Title: Cationic metabolites in mouse gastrocnemius after hindlimb immobilization or FoxO1 overexpression

Gastrocnemius muscle was taken from young adult male mice in three groups: untreated controls, mice whose right hindlimb was held in a plaster cast for a week, and transgenic mice overexpressing the transcription factor FoxO1. FoxO transcription factors switch on the atrophy program in muscle, including ubiquitin ligases and autophagy genes, and FoxO1 overexpression alone causes severe wasting. Small polar metabolites carrying a positive charge were measured by capillary electrophoresis mass spectrometry.

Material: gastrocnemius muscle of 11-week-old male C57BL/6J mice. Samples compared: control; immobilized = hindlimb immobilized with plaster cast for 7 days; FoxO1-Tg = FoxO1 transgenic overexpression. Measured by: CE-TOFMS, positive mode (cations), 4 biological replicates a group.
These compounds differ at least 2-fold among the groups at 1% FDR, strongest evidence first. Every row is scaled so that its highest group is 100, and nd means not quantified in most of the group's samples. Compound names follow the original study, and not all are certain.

Putrescine: control = 3, immobilized = 100, FoxO1-Tg = 9; N6,N6,N6-Trimethyllysine: control = 39, immobilized = 100, FoxO1-Tg = 13; Homocarnosine: control = 92, immobilized = 100, FoxO1-Tg = 13; Hydroxyproline: control = 100, immobilized = 12, FoxO1-Tg = 18; Carboxymethyllysine: control = 100, immobilized = 58, FoxO1-Tg = 15; Gly-Asp: control = 33, immobilized = 100, FoxO1-Tg = 27; Carnosine: control = 97, immobilized = 100, FoxO1-Tg = 37; Proline: control = 62, immobilized = 100, FoxO1-Tg = 31; gamma-Butyrobetaine: control = 66, immobilized = 100, FoxO1-Tg = 39; Glycine: control = 100, immobilized = 70, FoxO1-Tg = 32; beta-Alanyl-lysine: control = 100, immobilized = 59, FoxO1-Tg = 37; Spermidine: control = 55, immobilized = 100, FoxO1-Tg = 35; Sarcosine: control = 100, immobilized = 44, FoxO1-Tg = 45; Asparagine: control = 51, immobilized = 100, FoxO1-Tg = 38; Pipecolic acid: control = 100, immobilized = 48, FoxO1-Tg = 71; 1-Methylnicotinamide: control = 34, immobilized = 100, FoxO1-Tg = 78; N5-Ethylglutamine: control = 100, immobilized = 46, FoxO1-Tg = 76; Glutathione disulfide: control = 100, immobilized = 83, FoxO1-Tg = 40; 4-Guanidinobutyric acid: control = 100, immobilized = 47, FoxO1-Tg = 91; N-Methylarginine: control = 100, immobilized = 44, FoxO1-Tg = 62.

Putrescine stands out: it is far higher in immobilized muscle than in control or FoxO1-transgenic muscle. Spermidine, trimethyllysine, proline and asparagine also peak after immobilization, while hydroxyproline is highest in control muscle. Carnosine and homocarnosine are much lower in FoxO1-transgenic muscle than in the other two groups, and the transgenic mice weighed less than the controls.